Escherichia coli W3110 proteome during periplasmic production of human growth hormone with four different signal peptides [1-154 of 308]

Escherichia coli W3110 Δrha cells carried a rhamnose-inducible vector that directs human growth hormone (hGH) to the periplasm via one of four signal peptides (DsbA, Hbp, OmpA or PhoA). Cells with an empty vector served as the non-producing control. Each culture was induced for 16 h at the rhamnose concentration previously found optimal for that construct, either 50 or 100 µM. Secretory proteins cross the inner membrane through the Sec translocon, after which leader peptidase (LepB) removes the signal peptide, so heavy hGH secretion competes with the cell's own exported proteins.

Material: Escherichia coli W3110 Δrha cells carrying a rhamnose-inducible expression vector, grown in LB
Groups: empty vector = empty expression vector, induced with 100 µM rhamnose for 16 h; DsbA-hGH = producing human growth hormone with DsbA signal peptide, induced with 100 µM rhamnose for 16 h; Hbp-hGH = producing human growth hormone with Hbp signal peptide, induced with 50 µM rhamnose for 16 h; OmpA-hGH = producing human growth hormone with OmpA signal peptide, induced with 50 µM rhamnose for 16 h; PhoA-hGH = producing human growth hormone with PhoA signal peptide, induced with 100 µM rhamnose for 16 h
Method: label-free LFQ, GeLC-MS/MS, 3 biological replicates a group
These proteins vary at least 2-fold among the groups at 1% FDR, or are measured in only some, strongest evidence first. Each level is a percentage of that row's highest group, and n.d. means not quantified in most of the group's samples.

pspA – Phage shock protein A  empty vector = <1, DsbA-hGH = 100, Hbp-hGH = 27, OmpA-hGH = 77, PhoA-hGH = 1
pspB – Phage shock protein B  empty vector = <1, DsbA-hGH = 69, Hbp-hGH = 14, OmpA-hGH = 100, PhoA-hGH = 6
rhaR – HTH-type transcriptional activator RhaR  empty vector = 100, DsbA-hGH = n.d., Hbp-hGH = 7, OmpA-hGH = n.d., PhoA-hGH = 17
rbsB – Ribose import binding protein RbsB  empty vector = 100, DsbA-hGH = 25, Hbp-hGH = 74, OmpA-hGH = 11, PhoA-hGH = 5
argT – Lysine/arginine/ornithine-binding periplasmic protein  empty vector = 100, DsbA-hGH = 5, Hbp-hGH = 26, OmpA-hGH = 5, PhoA-hGH = 18
tcyJ – L-cystine-binding protein TcyJ  empty vector = 100, DsbA-hGH = 11, Hbp-hGH = 64, OmpA-hGH = 12, PhoA-hGH = 6
ygeY – Uncharacterized protein YgeY  empty vector = 100, DsbA-hGH = 8, Hbp-hGH = 3, OmpA-hGH = 21, PhoA-hGH = 22
yahK – Aldehyde reductase YahK  empty vector = 100, DsbA-hGH = n.d., Hbp-hGH = 9, OmpA-hGH = 8, PhoA-hGH = 39
prpD – 2-methylcitrate dehydratase  empty vector = 45, DsbA-hGH = 30, Hbp-hGH = 9, OmpA-hGH = 36, PhoA-hGH = 100
mglB – D-galactose/methyl-galactoside binding periplasmic protein MglB  empty vector = 100, DsbA-hGH = 8, Hbp-hGH = 58, OmpA-hGH = 7, PhoA-hGH = 6
ygfK – Putative oxidoreductase YgfK  empty vector = 100, DsbA-hGH = 31, Hbp-hGH = 9, OmpA-hGH = 50, PhoA-hGH = 86
patZ – Peptidyl-lysine N-acetyltransferase PatZ  empty vector = 97, DsbA-hGH = 9, Hbp-hGH = 49, OmpA-hGH = 66, PhoA-hGH = 100
glnH – Glutamine-binding periplasmic protein  empty vector = 100, DsbA-hGH = 13, Hbp-hGH = 23, OmpA-hGH = 9, PhoA-hGH = 8
agp – Glucose-1-phosphatase  empty vector = 100, DsbA-hGH = 13, Hbp-hGH = 14, OmpA-hGH = 9, PhoA-hGH = 36
rhaS – HTH-type transcriptional activator RhaS  empty vector = 54, DsbA-hGH = 14, Hbp-hGH = 14, OmpA-hGH = 15, PhoA-hGH = 100
rpmA – Large ribosomal subunit protein bL27  empty vector = 100, DsbA-hGH = 22, Hbp-hGH = 96, OmpA-hGH = 14, PhoA-hGH = 74
treB – PTS system trehalose-specific EIIBC component  empty vector = 11, DsbA-hGH = 64, Hbp-hGH = 90, OmpA-hGH = 100, PhoA-hGH = 21
lldD – L-lactate dehydrogenase  empty vector = 27, DsbA-hGH = 100, Hbp-hGH = 64, OmpA-hGH = 40, PhoA-hGH = 14
prpC – 2-methylcitrate synthase  empty vector = 100, DsbA-hGH = n.d., Hbp-hGH = 10, OmpA-hGH = 12, PhoA-hGH = 99
mrcA – Penicillin-binding protein 1A  empty vector = 24, DsbA-hGH = 27, Hbp-hGH = 97, OmpA-hGH = 100, PhoA-hGH = 15
aldB – Aldehyde dehydrogenase B  empty vector = 67, DsbA-hGH = 31, Hbp-hGH = 15, OmpA-hGH = 23, PhoA-hGH = 100
gltI – Glutamate/aspartate import solute-binding protein  empty vector = 100, DsbA-hGH = 12, Hbp-hGH = 23, OmpA-hGH = 10, PhoA-hGH = 22
lepB – Signal peptidase I  empty vector = 12, DsbA-hGH = 66, Hbp-hGH = 85, OmpA-hGH = 100, PhoA-hGH = 57
trxA – Thioredoxin 1  empty vector = 100, DsbA-hGH = n.d., Hbp-hGH = 20, OmpA-hGH = 8, PhoA-hGH = n.d.
ygfM – Uncharacterized protein YgfM  empty vector = 57, DsbA-hGH = 95, Hbp-hGH = 18, OmpA-hGH = 100, PhoA-hGH = 98
ygeW – Putative carbamoyltransferase YgeW  empty vector = 100, DsbA-hGH = 28, Hbp-hGH = 16, OmpA-hGH = 34, PhoA-hGH = 57
prpB – 2-methylisocitrate lyase  empty vector = 44, DsbA-hGH = 18, Hbp-hGH = 16, OmpA-hGH = 23, PhoA-hGH = 100
katE – Catalase HPII  empty vector = 78, DsbA-hGH = 30, Hbp-hGH = 19, OmpA-hGH = 33, PhoA-hGH = 100
yeaG – Serine/threonine kinase YeaG  empty vector = 62, DsbA-hGH = 19, Hbp-hGH = 24, OmpA-hGH = 20, PhoA-hGH = 100
yebC – Probable transcriptional regulatory protein YebC  empty vector = 100, DsbA-hGH = 20, Hbp-hGH = 21, OmpA-hGH = 21, PhoA-hGH = 11
astC – Succinylornithine transaminase  empty vector = 100, DsbA-hGH = 21, Hbp-hGH = 19, OmpA-hGH = 22, PhoA-hGH = 45
lysC – Lysine-sensitive aspartokinase 3  empty vector = 22, DsbA-hGH = 100, Hbp-hGH = 15, OmpA-hGH = 19, PhoA-hGH = n.d.
wbbK – Putative glycosyltransferase WbbK  empty vector = 29, DsbA-hGH = 64, Hbp-hGH = 100, OmpA-hGH = 60, PhoA-hGH = 18
astD – N-succinylglutamate 5-semialdehyde dehydrogenase  empty vector = 100, DsbA-hGH = 36, Hbp-hGH = 21, OmpA-hGH = 38, PhoA-hGH = 81
manA – Mannose-6-phosphate isomerase  empty vector = 100, DsbA-hGH = n.d., Hbp-hGH = 24, OmpA-hGH = 7, PhoA-hGH = 19
deoB – Phosphopentomutase  empty vector = 100, DsbA-hGH = 11, Hbp-hGH = 14, OmpA-hGH = 14, PhoA-hGH = 22
pspC – Phage shock protein C  empty vector = n.d., DsbA-hGH = 61, Hbp-hGH = 26, OmpA-hGH = 100, PhoA-hGH = 7
hdhA – 7alpha-hydroxysteroid dehydrogenase  empty vector = 89, DsbA-hGH = 37, Hbp-hGH = 22, OmpA-hGH = 34, PhoA-hGH = 100
mlaF – Intermembrane phospholipid transport system ATP-binding protein MlaF  empty vector = 18, DsbA-hGH = 100, Hbp-hGH = 75, OmpA-hGH = 85, PhoA-hGH = 72
rpsU – Small ribosomal subunit protein bS21  empty vector = 52, DsbA-hGH = 19, Hbp-hGH = 100, OmpA-hGH = 14, PhoA-hGH = 43
uspA – Universal stress protein A  empty vector = 100, DsbA-hGH = 13, Hbp-hGH = 13, OmpA-hGH = 18, PhoA-hGH = 10
tktB – Transketolase 2  empty vector = 100, DsbA-hGH = 22, Hbp-hGH = 25, OmpA-hGH = 24, PhoA-hGH = 76
fliA – RNA polymerase sigma factor FliA  empty vector = 100, DsbA-hGH = n.d., Hbp-hGH = 38, OmpA-hGH = 13, PhoA-hGH = n.d.
yebE – Inner membrane protein YebE  empty vector = 23, DsbA-hGH = 70, Hbp-hGH = 100, OmpA-hGH = 69, PhoA-hGH = 53
yidC – Membrane protein insertase YidC  empty vector = 21, DsbA-hGH = 65, Hbp-hGH = 100, OmpA-hGH = 91, PhoA-hGH = 30
bcp – Peroxiredoxin Bcp  empty vector = 78, DsbA-hGH = 88, Hbp-hGH = 64, OmpA-hGH = 100, PhoA-hGH = 16
secG – Protein-export membrane protein SecG  empty vector = 45, DsbA-hGH = 92, Hbp-hGH = 17, OmpA-hGH = 100, PhoA-hGH = 50
cspD – Cold shock-like protein CspD  empty vector = 100, DsbA-hGH = 52, Hbp-hGH = 19, OmpA-hGH = 97, PhoA-hGH = 28
astB – N-succinylarginine dihydrolase  empty vector = 100, DsbA-hGH = 22, Hbp-hGH = 24, OmpA-hGH = 32, PhoA-hGH = 69
dppA – Dipeptide-binding protein  empty vector = 100, DsbA-hGH = 9, Hbp-hGH = 18, OmpA-hGH = 14, PhoA-hGH = 62
hmp – Flavohemoprotein  empty vector = 100, DsbA-hGH = n.d., Hbp-hGH = 15, OmpA-hGH = n.d., PhoA-hGH = n.d.
gloC – Hydroxyacylglutathione hydrolase GloC  empty vector = 100, DsbA-hGH = n.d., Hbp-hGH = n.d., OmpA-hGH = 19, PhoA-hGH = n.d.
deaD – ATP-dependent RNA helicase DeaD  empty vector = n.d., DsbA-hGH = 51, Hbp-hGH = 17, OmpA-hGH = 100, PhoA-hGH = n.d.
patD – Gamma-aminobutyraldehyde dehydrogenase  empty vector = 74, DsbA-hGH = 18, Hbp-hGH = 26, OmpA-hGH = 59, PhoA-hGH = 100
ompC – Outer membrane porin C  empty vector = 26, DsbA-hGH = 100, Hbp-hGH = 35, OmpA-hGH = 59, PhoA-hGH = 36
efp – Elongation factor P  empty vector = 100, DsbA-hGH = 16, Hbp-hGH = 64, OmpA-hGH = 31, PhoA-hGH = 52
metL – Bifunctional aspartokinase/homoserine dehydrogenase 2  empty vector = 46, DsbA-hGH = 100, Hbp-hGH = 29, OmpA-hGH = 34, PhoA-hGH = 22
potD – Spermidine/putrescine-binding periplasmic protein  empty vector = 100, DsbA-hGH = n.d., Hbp-hGH = 66, OmpA-hGH = 12, PhoA-hGH = 29
zapB – Cell division protein ZapB  empty vector = 12, DsbA-hGH = 100, Hbp-hGH = n.d., OmpA-hGH = 21, PhoA-hGH = n.d.
rimP – Ribosome maturation factor RimP  empty vector = 16, DsbA-hGH = 40, Hbp-hGH = 29, OmpA-hGH = 54, PhoA-hGH = 100
osmC – Peroxiredoxin OsmC  empty vector = 100, DsbA-hGH = n.d., Hbp-hGH = n.d., OmpA-hGH = 14, PhoA-hGH = n.d.
yhbS – Uncharacterized N-acetyltransferase YhbS  empty vector = 76, DsbA-hGH = 100, Hbp-hGH = 42, OmpA-hGH = 69, PhoA-hGH = 14
rplT – Large ribosomal subunit protein bL20  empty vector = 23, DsbA-hGH = 40, Hbp-hGH = 48, OmpA-hGH = 100, PhoA-hGH = 96
cheA – Chemotaxis protein CheA  empty vector = 43, DsbA-hGH = 100, Hbp-hGH = 60, OmpA-hGH = 90, PhoA-hGH = 27
yafC – Uncharacterized HTH-type transcriptional regulator YafC  empty vector = 100, DsbA-hGH = 46, Hbp-hGH = 21, OmpA-hGH = 42, PhoA-hGH = 60
mtfA – Mlc titration factor A  empty vector = 100, DsbA-hGH = 26, Hbp-hGH = 28, OmpA-hGH = 25, PhoA-hGH = 53
obgE – GTPase ObgE/CgtA  empty vector = 28, DsbA-hGH = 79, Hbp-hGH = 100, OmpA-hGH = 62, PhoA-hGH = 22
flgC – Flagellar basal-body rod protein FlgC  empty vector = n.d., DsbA-hGH = 100, Hbp-hGH = 55, OmpA-hGH = 56, PhoA-hGH = 19
mmuM – Homocysteine S-methyltransferase  empty vector = 100, DsbA-hGH = n.d., Hbp-hGH = 24, OmpA-hGH = n.d., PhoA-hGH = n.d.
malQ – 4-alpha-glucanotransferase  empty vector = 32, DsbA-hGH = 26, Hbp-hGH = 100, OmpA-hGH = 47, PhoA-hGH = 36
aceK – Isocitrate dehydrogenase kinase/phosphatase  empty vector = 57, DsbA-hGH = 52, Hbp-hGH = 22, OmpA-hGH = 52, PhoA-hGH = 100
rpsB – Small ribosomal subunit protein uS2  empty vector = 23, DsbA-hGH = 47, Hbp-hGH = 100, OmpA-hGH = 66, PhoA-hGH = 63
corA – Magnesium transport protein CorA  empty vector = 24, DsbA-hGH = 82, Hbp-hGH = 73, OmpA-hGH = 100, PhoA-hGH = 63
gsiB – Glutathione-binding protein GsiB  empty vector = 100, DsbA-hGH = n.d., Hbp-hGH = 32, OmpA-hGH = 19, PhoA-hGH = n.d.
glnA – Glutamine synthetase  empty vector = 30, DsbA-hGH = 100, Hbp-hGH = 86, OmpA-hGH = 72, PhoA-hGH = 48
malM – Maltose operon periplasmic protein  empty vector = 64, DsbA-hGH = 36, Hbp-hGH = 100, OmpA-hGH = 21, PhoA-hGH = 29
cydA – Cytochrome bd-I ubiquinol oxidase subunit 1  empty vector = 23, DsbA-hGH = 60, Hbp-hGH = 100, OmpA-hGH = 62, PhoA-hGH = 48
astA – Arginine N-succinyltransferase  empty vector = 100, DsbA-hGH = 58, Hbp-hGH = 28, OmpA-hGH = 39, PhoA-hGH = 99
ygdI – Uncharacterized lipoprotein YgdI  empty vector = 100, DsbA-hGH = 30, Hbp-hGH = n.d., OmpA-hGH = 27, PhoA-hGH = 49
motB – Motility protein B  empty vector = 26, DsbA-hGH = 86, Hbp-hGH = 72, OmpA-hGH = 100, PhoA-hGH = 46
aceA – Isocitrate lyase  empty vector = 83, DsbA-hGH = 68, Hbp-hGH = 31, OmpA-hGH = 60, PhoA-hGH = 100
ihfA – Integration host factor subunit alpha  empty vector = 92, DsbA-hGH = 100, Hbp-hGH = 22, OmpA-hGH = 35, PhoA-hGH = 36
yhhX – Uncharacterized oxidoreductase YhhX  empty vector = 100, DsbA-hGH = 23, Hbp-hGH = 62, OmpA-hGH = 65, PhoA-hGH = 81
srlD – Sorbitol-6-phosphate 2-dehydrogenase  empty vector = 16, DsbA-hGH = 41, Hbp-hGH = 100, OmpA-hGH = 62, PhoA-hGH = 73
wrbA – NAD(P)H dehydrogenase (quinone)  empty vector = 100, DsbA-hGH = n.d., Hbp-hGH = 25, OmpA-hGH = 15, PhoA-hGH = 49
uacR – Putative uric acid sigma-54-dependent transcriptional regulator UacR  empty vector = 87, DsbA-hGH = 27, Hbp-hGH = 50, OmpA-hGH = 50, PhoA-hGH = 100
sdhB – Succinate dehydrogenase iron-sulfur subunit  empty vector = 27, DsbA-hGH = 100, Hbp-hGH = 47, OmpA-hGH = 62, PhoA-hGH = 41
rlmJ – Ribosomal RNA large subunit methyltransferase J  empty vector = 29, DsbA-hGH = 49, Hbp-hGH = 100, OmpA-hGH = 69, PhoA-hGH = 63
fucO – Lactaldehyde reductase  empty vector = 100, DsbA-hGH = 59, Hbp-hGH = 30, OmpA-hGH = 56, PhoA-hGH = 100
hemY – Protein HemY  empty vector = 28, DsbA-hGH = 88, Hbp-hGH = 95, OmpA-hGH = 100, PhoA-hGH = 78
rbsK – Ribokinase  empty vector = 100, DsbA-hGH = 18, Hbp-hGH = 21, OmpA-hGH = 31, PhoA-hGH = 33
tap – Methyl-accepting chemotaxis protein IV  empty vector = 58, DsbA-hGH = 92, Hbp-hGH = 100, OmpA-hGH = 91, PhoA-hGH = 31
dppD – Dipeptide transport ATP-binding protein DppD  empty vector = 100, DsbA-hGH = 39, Hbp-hGH = 25, OmpA-hGH = 58, PhoA-hGH = 40
cysP – Thiosulfate-binding protein  empty vector = 100, DsbA-hGH = n.d., Hbp-hGH = 36, OmpA-hGH = n.d., PhoA-hGH = 20
uxuB – D-mannonate oxidoreductase  empty vector = 100, DsbA-hGH = 19, Hbp-hGH = 26, OmpA-hGH = 50, PhoA-hGH = 65
tatA – Sec-independent protein translocase protein TatA  empty vector = 49, DsbA-hGH = 86, Hbp-hGH = 21, OmpA-hGH = 100, PhoA-hGH = 93
bfr – Bacterioferritin  empty vector = 100, DsbA-hGH = 71, Hbp-hGH = 29, OmpA-hGH = 55, PhoA-hGH = 77
osmE – Osmotically-inducible putative lipoprotein OsmE  empty vector = 49, DsbA-hGH = 38, Hbp-hGH = 19, OmpA-hGH = 56, PhoA-hGH = 100
slyA – Transcriptional regulator SlyA  empty vector = 100, DsbA-hGH = 44, Hbp-hGH = 36, OmpA-hGH = 33, PhoA-hGH = 59
nrdD – Anaerobic ribonucleoside-triphosphate reductase  empty vector = 42, DsbA-hGH = 37, Hbp-hGH = 100, OmpA-hGH = 59, PhoA-hGH = 34
talA – Transaldolase A  empty vector = 100, DsbA-hGH = 41, Hbp-hGH = n.d., OmpA-hGH = 23, PhoA-hGH = 66
pgl – 6-phosphogluconolactonase  empty vector = 100, DsbA-hGH = n.d., Hbp-hGH = 40, OmpA-hGH = 23, PhoA-hGH = 41
kilR – Killing protein KilR  empty vector = 33, DsbA-hGH = 73, Hbp-hGH = 100, OmpA-hGH = 56, PhoA-hGH = 55
ybhA – Pyridoxal phosphate phosphatase YbhA  empty vector = 29, DsbA-hGH = 100, Hbp-hGH = 52, OmpA-hGH = 97, PhoA-hGH = 24
cydB – Cytochrome bd-I ubiquinol oxidase subunit 2  empty vector = n.d., DsbA-hGH = 23, Hbp-hGH = 44, OmpA-hGH = 100, PhoA-hGH = 39
fadE – Acyl-coenzyme A dehydrogenase  empty vector = 25, DsbA-hGH = 100, Hbp-hGH = 62, OmpA-hGH = 62, PhoA-hGH = 33
malE – Maltose/maltodextrin-binding periplasmic protein  empty vector = 100, DsbA-hGH = 23, Hbp-hGH = 58, OmpA-hGH = 23, PhoA-hGH = 31
yjcH – Inner membrane protein YjcH  empty vector = 69, DsbA-hGH = 51, Hbp-hGH = 25, OmpA-hGH = 100, PhoA-hGH = 91
rpsT – Small ribosomal subunit protein bS20  empty vector = 100, DsbA-hGH = 82, Hbp-hGH = 44, OmpA-hGH = 34, PhoA-hGH = 59
fumC – Fumarate hydratase class II  empty vector = 62, DsbA-hGH = 38, Hbp-hGH = 31, OmpA-hGH = 62, PhoA-hGH = 100
psd – Phosphatidylserine decarboxylase proenzyme  empty vector = 33, DsbA-hGH = 94, Hbp-hGH = 68, OmpA-hGH = 100, PhoA-hGH = 84
ssnA – Putative aminohydrolase SsnA  empty vector = 100, DsbA-hGH = 63, Hbp-hGH = 34, OmpA-hGH = 74, PhoA-hGH = 95
fdhE – Protein FdhE  empty vector = 100, DsbA-hGH = 21, Hbp-hGH = 58, OmpA-hGH = 36, PhoA-hGH = 29
slyD – FKBP-type peptidyl-prolyl cis-trans isomerase SlyD  empty vector = 100, DsbA-hGH = 38, Hbp-hGH = 25, OmpA-hGH = 36, PhoA-hGH = 35
dnaJ – Chaperone protein DnaJ  empty vector = 60, DsbA-hGH = 26, Hbp-hGH = 63, OmpA-hGH = 74, PhoA-hGH = 100
adk – Adenylate kinase  empty vector = 100, DsbA-hGH = n.d., Hbp-hGH = 50, OmpA-hGH = 21, PhoA-hGH = 31
tsaE – tRNA threonylcarbamoyladenosine biosynthesis protein TsaE  empty vector = 100, DsbA-hGH = 53, Hbp-hGH = 57, OmpA-hGH = 59, PhoA-hGH = 21
uvrB – UvrABC system protein B  empty vector = 100, DsbA-hGH = n.d., Hbp-hGH = 27, OmpA-hGH = 28, PhoA-hGH = 61
kbp – Potassium binding protein Kbp  empty vector = 100, DsbA-hGH = 88, Hbp-hGH = 36, OmpA-hGH = 44, PhoA-hGH = 84
sohB – Probable protease SohB  empty vector = 34, DsbA-hGH = 83, Hbp-hGH = 98, OmpA-hGH = 100, PhoA-hGH = 72
fur – Ferric uptake regulation protein  empty vector = 100, DsbA-hGH = 59, Hbp-hGH = 51, OmpA-hGH = 42, PhoA-hGH = 22
secD – Protein translocase subunit SecD  empty vector = 32, DsbA-hGH = 71, Hbp-hGH = 84, OmpA-hGH = 100, PhoA-hGH = 66
ompT – Protease 7  empty vector = 31, DsbA-hGH = 100, Hbp-hGH = 47, OmpA-hGH = 55, PhoA-hGH = 40
garR – 2-hydroxy-3-oxopropionate reductase  empty vector = 34, DsbA-hGH = 87, Hbp-hGH = 100, OmpA-hGH = 63, PhoA-hGH = 79
lptB – Lipopolysaccharide export system ATP-binding protein LptB  empty vector = 26, DsbA-hGH = 100, Hbp-hGH = 53, OmpA-hGH = 70, PhoA-hGH = 42
hfq – RNA-binding protein Hfq  empty vector = 38, DsbA-hGH = 100, Hbp-hGH = n.d., OmpA-hGH = 59, PhoA-hGH = 23
frdA – Fumarate reductase flavoprotein subunit  empty vector = 100, DsbA-hGH = 55, Hbp-hGH = 34, OmpA-hGH = 45, PhoA-hGH = 88
htpG – Chaperone protein HtpG  empty vector = 31, DsbA-hGH = 54, Hbp-hGH = 56, OmpA-hGH = 56, PhoA-hGH = 100
fbaB – Fructose-bisphosphate aldolase class 1  empty vector = 100, DsbA-hGH = 70, Hbp-hGH = 38, OmpA-hGH = 49, PhoA-hGH = 82
deoC – Deoxyribose-phosphate aldolase  empty vector = 100, DsbA-hGH = n.d., Hbp-hGH = 49, OmpA-hGH = 21, PhoA-hGH = 26
gabT – 4-aminobutyrate aminotransferase GabT  empty vector = 100, DsbA-hGH = 58, Hbp-hGH = 39, OmpA-hGH = 51, PhoA-hGH = 89
oppA – Periplasmic oligopeptide-binding protein OppA  empty vector = 100, DsbA-hGH = 40, Hbp-hGH = 36, OmpA-hGH = 37, PhoA-hGH = 98
yhjG – AsmA family protein YhjG  empty vector = 100, DsbA-hGH = n.d., Hbp-hGH = n.d., OmpA-hGH = n.d., PhoA-hGH = 33
wzyE – Probable ECA polymerase  empty vector = 33, DsbA-hGH = 68, Hbp-hGH = 100, OmpA-hGH = 73, PhoA-hGH = 52
lamB – Maltoporin  empty vector = 39, DsbA-hGH = 100, Hbp-hGH = 88, OmpA-hGH = 82, PhoA-hGH = 41
ycgR – Flagellar brake protein YcgR  empty vector = 33, DsbA-hGH = 54, Hbp-hGH = 63, OmpA-hGH = 100, PhoA-hGH = 75
nanA – N-acetylneuraminate lyase  empty vector = 41, DsbA-hGH = 38, Hbp-hGH = 100, OmpA-hGH = 58, PhoA-hGH = 61
recC – RecBCD enzyme subunit RecC  empty vector = 100, DsbA-hGH = n.d., Hbp-hGH = 27, OmpA-hGH = 62, PhoA-hGH = 49
cnu – OriC-binding nucleoid-associated protein  empty vector = 28, DsbA-hGH = 49, Hbp-hGH = 100, OmpA-hGH = 81, PhoA-hGH = 27
purU – Formyltetrahydrofolate deformylase  empty vector = 33, DsbA-hGH = 72, Hbp-hGH = 100, OmpA-hGH = 69, PhoA-hGH = 62
flgG – Flagellar basal-body rod protein FlgG  empty vector = 32, DsbA-hGH = 71, Hbp-hGH = 100, OmpA-hGH = 78, PhoA-hGH = 49
yghU – Disulfide-bond oxidoreductase YghU  empty vector = 100, DsbA-hGH = 38, Hbp-hGH = 26, OmpA-hGH = 38, PhoA-hGH = 76
yidQ – Uncharacterized protein YidQ  empty vector = n.d., DsbA-hGH = 100, Hbp-hGH = n.d., OmpA-hGH = 35, PhoA-hGH = 43
plsB – Glycerol-3-phosphate acyltransferase  empty vector = 39, DsbA-hGH = 78, Hbp-hGH = 85, OmpA-hGH = 100, PhoA-hGH = 62
acnA – Aconitate hydratase A  empty vector = 67, DsbA-hGH = 26, Hbp-hGH = 28, OmpA-hGH = 46, PhoA-hGH = 100
mtlA – PTS system mannitol-specific EIICBA component  empty vector = 27, DsbA-hGH = 37, Hbp-hGH = 92, OmpA-hGH = 100, PhoA-hGH = 45
ddlA – D-alanine--D-alanine ligase A  empty vector = 100, DsbA-hGH = 37, Hbp-hGH = 42, OmpA-hGH = 61, PhoA-hGH = 44
ydhF – Oxidoreductase YdhF  empty vector = 100, DsbA-hGH = 48, Hbp-hGH = 44, OmpA-hGH = 37, PhoA-hGH = 57
ydgH – Protein YdgH  empty vector = 89, DsbA-hGH = 45, Hbp-hGH = 38, OmpA-hGH = 47, PhoA-hGH = 100
hsdR – Type I restriction enzyme EcoKI endonuclease subunit  empty vector = 100, DsbA-hGH = 32, Hbp-hGH = 52, OmpA-hGH = 41, PhoA-hGH = 96
malK – Maltose/maltodextrin import ATP-binding protein MalK  empty vector = 54, DsbA-hGH = 100, Hbp-hGH = 83, OmpA-hGH = 82, PhoA-hGH = 38
xdhD – Probable hypoxanthine oxidase XdhD  empty vector = 100, DsbA-hGH = 55, Hbp-hGH = 34, OmpA-hGH = 71, PhoA-hGH = 57
dcp – Dipeptidyl carboxypeptidase  empty vector = 100, DsbA-hGH = 30, Hbp-hGH = 33, OmpA-hGH = 34, PhoA-hGH = 96
gatC – PTS system galactitol-specific EIIC component  empty vector = n.d., DsbA-hGH = 56, Hbp-hGH = 60, OmpA-hGH = 100, PhoA-hGH = 29

Phage shock proteins PspA and PspB, markers of inner-membrane stress, stay near baseline in the empty-vector control and climb highest with the DsbA and OmpA signal peptides. Signal peptidase LepB sits at about a tenth of its maximum in the control but is much higher in every hGH-producing group, whereas several periplasmic substrate-binding proteins (RbsB, ArgT, MglB, GlnH, GltI, TcyJ) peak in the control, consistent with hGH competing for the secretion route. The groups were induced with different rhamnose concentrations, so not every difference between constructs reflects the signal peptide alone.